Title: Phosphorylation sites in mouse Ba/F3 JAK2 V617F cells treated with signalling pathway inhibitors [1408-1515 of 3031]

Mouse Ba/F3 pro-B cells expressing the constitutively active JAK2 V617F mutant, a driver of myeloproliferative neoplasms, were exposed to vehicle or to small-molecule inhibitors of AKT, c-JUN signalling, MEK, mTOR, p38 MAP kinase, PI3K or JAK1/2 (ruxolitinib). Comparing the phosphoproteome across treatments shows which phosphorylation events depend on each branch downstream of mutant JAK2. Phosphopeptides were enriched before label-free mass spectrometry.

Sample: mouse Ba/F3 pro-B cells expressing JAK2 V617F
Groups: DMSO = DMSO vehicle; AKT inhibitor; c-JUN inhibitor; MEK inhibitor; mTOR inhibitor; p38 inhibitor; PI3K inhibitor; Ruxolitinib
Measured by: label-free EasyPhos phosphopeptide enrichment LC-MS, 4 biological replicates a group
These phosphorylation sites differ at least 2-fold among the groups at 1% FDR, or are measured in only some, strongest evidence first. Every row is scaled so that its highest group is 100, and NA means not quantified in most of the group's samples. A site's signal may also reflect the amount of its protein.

Gene	Site	Accession	Description	DMSO	AKT inhibitor	c-JUN inhibitor	MEK inhibitor	mTOR inhibitor	p38 inhibitor	PI3K inhibitor	Ruxolitinib
Chfr	S214	Q810L3	E3 ubiquitin-protein ligase CHFR	31	45	100	58	60	39	49	35
Hnrnpu	S2	Q8VEK3	Heterogeneous nuclear ribonucleoprotein U	54	NA	100	NA	29	NA	NA	NA
Ring1	S248	O35730	E3 ubiquitin-protein ligase RING1	45	NA	95	100	NA	7	80	41
Bud13	S297	Q8R149	BUD13 homolog	100	69	67	30	54	52	58	61
Ube2o	S836	Q6ZPJ3	(E3-independent) E2 ubiquitin-conjugating enzyme UBE2O	61	67	NA	55	100	75	28	50
Morc2a	S737	Q69ZX6	ATPase MORC2A	41	95	90	56	100	58	92	73
Sqstm1	S368	Q64337	Sequestosome-1	64	100	32	100	38	98	79	41
Dync1li1	S421	Q8R1Q8	Cytoplasmic dynein 1 light intermediate chain 1	100	42	45	91	65	95	69	41
Itprid2	S90	Q922B9	Protein ITPRID2	96	100	61	77	67	78	39	52
Eme1	S84	Q8BJW7	Structure-specific endonuclease subunit EME1	23	NA	58	84	NA	NA	50	100
Rsbn1	S80	Q80T69	Lysine-specific demethylase 9	100	NA	NA	45	NA	38	NA	NA
Stxbp5	S783	Q8K400	Syntaxin-binding protein 5	39	94	53	62	62	70	100	67
Arhgef2	S885	Q60875	Rho guanine nucleotide exchange factor 2	100	81	41	54	84	58	50	57
Cd69	S26	P37217	Early activation antigen CD69	83	85	34	73	29	100	70	45
Gmip	S439	Q6PGG2	GEM-interacting protein	32	39	25	33	84	31	100	48
Bclaf1	S646	Q8K019	Bcl-2-associated transcription factor 1	95	43	82	100	51	53	85	44
Zc3h11a	S741	Q6NZF1	Zinc finger CCCH domain-containing protein 11A	42	63	100	46	NA	36	54	55
Pcm1	S1497	Q9R0L6	Pericentriolar material 1 protein	100	21	NA	29	NA	NA	NA	NA
Nifk	T257 and/or T261	Q91VE6	MKI67 FHA domain-interacting nucleolar phosphoprotein	46	100	44	NA	68	20	29	39
Dcp1a	S542	Q91YD3	mRNA-decapping enzyme 1A	23	82	83	33	85	20	100	31
Atf7	S97	Q8R0S1	Cyclic AMP-dependent transcription factor ATF-7	50	86	63	100	86	66	70	47
Pcbp2	S185	Q61990	Poly(rC)-binding protein 2	100	56	58	82	59	83	70	47
Dock8	S2097	Q8C147	Dedicator of cytokinesis protein 8	52	65	100	NA	50	NA	98	52
Brd2	S297	Q7JJ13	Bromodomain-containing protein 2	75	68	96	100	62	89	33	43
Hdac6	S43	Q9Z2V5	Protein deacetylase HDAC6	100	52	NA	72	43	87	49	62
Zmynd8	S450	Q3UH28	Zinc finger, MYND-type containing 8	76	31	34	100	28	73	56	50
Cdk5rap2	S1357	Q8K389	CDK5 regulatory subunit-associated protein 2	84	NA	26	NA	NA	NA	46	100
Eya3	S194	P97480	Protein phosphatase EYA3	71	94	74	46	100	74	68	58
Stk10	S20	O55098	Serine/threonine-protein kinase 10	59	100	56	69	82	68	40	35
Rad51ap1	S132	Q8C551	RAD51-associated protein 1	NA	100	NA	52	95	41	96	33
Mcm6	S13	P97311	DNA replication licensing factor MCM6	67	100	59	66	36	64	20	61
Bcl7b	S148 and/or S152	Q921K9	B-cell CLL/lymphoma 7 protein family member B	34	60	59	45	75	48	100	46
Carhsp1	S31	Q9CR86	Calcium-regulated heat stable protein 1	75	82	47	88	57	75	100	87
Vim	S56	P20152	Vimentin	78	48	88	91	78	100	70	47
Ncapd2	S1320	Q8K2Z4	Condensin complex subunit 1	70	18	87	NA	71	100	NA	23
Slc39a6	S488	Q8C145	Zinc transporter ZIP6	38	57	100	36	54	NA	NA	76
Bbx	S811	Q8VBW5	HMG box transcription factor BBX	66	61	100	67	84	54	66	32
Srrm2	S1418	Q8BTI8	Serine/arginine repetitive matrix protein 2	36	20	100	NA	83	25	NA	80
Pum2	S181	Q80U58	Pumilio homolog 2	100	56	74	65	57	63	49	71
Lzts2	S99	Q91YU6	Leucine zipper putative tumor suppressor 2	42	51	27	32	NA	NA	NA	100
Ncaph	S83	Q8C156	Condensin complex subunit 2	47	23	NA	100	NA	NA	NA	NA
Prr11	S315	Q8BHE0	Proline-rich protein 11	NA	72	41	100	43	76	75	75
Aarsd1	S88	Q3THG9	Alanyl-tRNA editing protein Aarsd1	82	99	98	48	100	99	69	70
Srsf11	S396 and/or S398	E9Q6E5	Serine and arginine-rich splicing factor 11	62	54	33	100	40	55	38	54
Cog5	S166	Q8C0L8	Conserved oligomeric Golgi complex subunit 5	75	84	91	100	77	73	39	65
Carhsp1	S33	Q9CR86	Calcium-regulated heat stable protein 1	76	82	47	89	56	75	100	87
Sec16a	S1377	E9QAT4	Protein transport protein Sec16A	67	72	35	67	32	79	74	100
Slc7a6os	S305	Q7TPE5	Probable RNA polymerase II nuclear localization protein SLC7A6OS	48	55	100	54	61	44	52	61
Hdac4	S465	Q6NZM9	Histone deacetylase 4	51	50	34	100	38	46	30	56
Nadk	S48	P58058	NAD kinase	63	83	80	100	55	91	30	86
Mtmr12	S564	Q80TA6	Myotubularin-related protein 12	98	92	84	100	74	81	49	100
Q3U6N9	S33	Q3U6N9	UPF0488 protein C8orf33 homolog	70	38	76	55	63	100	67	39
Cdv3	S51	Q4VAA2	Protein CDV3	100	52	23	NA	NA	NA	91	86
Nfatc2ip	S83	O09130	NFATC2-interacting protein	53	62	57	57	49	64	100	88
Rbm25	S698	B2RY56	RNA-binding protein 25	NA	NA	100	43	56	44	34	NA
Reps1	T433	O54916	RalBP1-associated Eps domain-containing protein 1	25	42	100	NA	27	NA	21	NA
Ralgapa1	S382	Q6GYP7	Ral GTPase-activating protein subunit alpha-1	51	60	49	44	61	61	52	100
Srrm2	S435	Q8BTI8	Serine/arginine repetitive matrix protein 2	58	50	30	97	44	100	71	83
Stard3	S222	Q61542	StAR-related lipid transfer protein 3	79	56	67	40	58	100	48	NA
Caap1	S74	Q8VDY9	Caspase activity and apoptosis inhibitor 1	87	96	30	74	100	73	73	53
Srrm2	S1230	Q8BTI8	Serine/arginine repetitive matrix protein 2	46	58	100	50	87	62	49	88
Atf7	T101	Q8R0S1	Cyclic AMP-dependent transcription factor ATF-7	47	86	63	100	86	66	70	47
Akap10	S187	O88845	A-kinase anchor protein 10, mitochondrial	100	64	60	64	53	63	43	47
Srrm2	S1535	Q8BTI8	Serine/arginine repetitive matrix protein 2	75	87	50	72	70	100	24	77
Arrb2	S361	Q91YI4	Beta-arrestin-2	91	100	38	NA	76	69	38	45
Zdhhc5	S432	Q8VDZ4	Palmitoyltransferase ZDHHC5	69	59	79	77	100	83	63	43
Rasa3	S833	Q60790	Ras GTPase-activating protein 3	20	27	100	NA	NA	NA	25	34
Rif1	S387	Q6PR54	Telomere-associated protein RIF1	47	48	48	29	49	61	100	63
Lrch4	S25	Q921G6	Leucine-rich repeat and calponin homology domain-containing protein 4	100	71	46	NA	96	64	34	NA
Sra1	S48	Q80VJ2	Steroid receptor RNA activator 1	NA	NA	36	NA	45	100	88	NA
Prrc2a	S1090	Q7TSC1	Protein PRRC2A	32	74	67	40	100	29	96	50
Arhgef2	S940	Q60875	Rho guanine nucleotide exchange factor 2	57	41	82	56	45	65	100	92
Cic	S2299	Q924A2	Protein capicua homolog	67	96	100	27	98	71	81	67
Gpatch8	S1206	A2A6A1	G patch domain-containing protein 8	83	44	100	NA	80	65	69	61
Osbp	S349	Q3B7Z2	Oxysterol-binding protein 1	76	92	44	90	83	100	40	98
Nup133	S37	Q8R0G9	Nuclear pore complex protein Nup133	74	58	NA	NA	69	36	54	100
Pcbp1	S173	P60335	Poly(rC)-binding protein 1	47	72	69	52	100	65	39	52
Gigyf1	S228	Q99MR1	GRB10-interacting GYF protein 1	100	43	59	94	38	87	82	70
Arhgap45	S98	Q3TBD2	Rho GTPase-activating protein 45	60	41	NA	47	35	100	24	NA
Ubap2l	S625	Q80X50	Ubiquitin-associated protein 2-like	71	67	60	75	59	44	69	100
Ralbp1	S30	Q62172	RalA-binding protein 1	61	100	44	42	54	NA	85	NA
Sos1	S1251	Q62245	Son of sevenless homolog 1	63	87	33	NA	100	94	54	26
Top2a	T1350	Q01320	DNA topoisomerase 2-alpha	36	70	72	61	59	70	86	100
Sh3bp1	T592	P55194	SH3 domain-binding protein 1	NA	NA	NA	NA	NA	23	NA	100
Zc3hc1	S68	Q80YV2	Zinc finger C3HC-type protein 1	79	69	100	81	20	64	75	71
Zcchc8	S429	Q9CYA6	Zinc finger CCHC domain-containing protein 8	100	27	26	77	29	45	NA	93
Tmpo	T159	Q61033	Lamina-associated polypeptide 2, isoforms alpha/zeta	84	54	50	100	71	78	56	72
Pkp4	S326	Q68FH0	Plakophilin-4	65	80	44	64	63	86	100	54
Traf7	S18 and/or S21	Q922B6	E3 ubiquitin-protein ligase TRAF7	54	54	36	54	62	47	46	100
Spice1	S769	Q8C804	Spindle and centriole-associated protein 1	100	44	59	47	96	NA	32	85
Phka2	S729	Q8BWJ3	Phosphorylase b kinase regulatory subunit alpha, liver isoform	57	62	53	52	45	61	82	100
Slc9a1	S707	Q61165	Sodium/hydrogen exchanger 1	72	60	NA	92	77	76	32	100
Rprd2	S947 and/or S949	Q6NXI6	Regulation of nuclear pre-mRNA domain-containing protein 2	40	52	68	40	68	45	100	37
Etv3	S245 and/or S250	Q8R4Z4	ETS translocation variant 3	72	55	29	NA	100	77	30	NA
Dnttip2	S178	Q8R2M2	Deoxynucleotidyltransferase terminal-interacting protein 2	24	83	95	NA	NA	100	55	82
Ubqln2	S25	Q9QZM0	Ubiquilin-2	100	91	84	91	NA	77	48	59
Senp7	S13	Q8BUH8	Sentrin-specific protease 7	62	50	NA	NA	NA	100	46	45
Rbm19	S944	Q8R3C6	Probable RNA-binding protein 19	NA	54	73	87	66	100	35	94
Atxn2l	S499	Q7TQH0	Ataxin-2-like protein	100	51	39	42	69	79	25	55
Topors	S568	Q80Z37	E3 ubiquitin-protein ligase Topors	100	53	62	73	64	67	42	60
Srrm2	S1688	Q8BTI8	Serine/arginine repetitive matrix protein 2	60	100	78	70	76	74	42	80
Ppip5k1	S939	A2ARP1	Inositol hexakisphosphate and diphosphoinositol-pentakisphosphate kinase 1	NA	52	63	100	67	62	58	34
Ppp6r1	S531	Q7TSI3	Serine/threonine-protein phosphatase 6 regulatory subunit 1	72	28	68	24	93	88	80	100
Fip1l1	S483	Q9D824	Pre-mRNA 3'-end-processing factor FIP1	44	81	22	39	89	22	100	89
Mylk	S1798	Q6PDN3	Myosin light chain kinase, smooth muscle	58	100	61	26	58	67	90	81
Rad51ap1	S148	Q8C551	RAD51-associated protein 1	54	50	51	66	50	50	100	39
Cnot4	S432	Q8BT14	CCR4-NOT transcription complex subunit 4	100	66	92	30	90	91	55	51
Amotl1	T814	Q9D4H4	Angiomotin-like protein 1	NA	79	44	NA	100	63	74	NA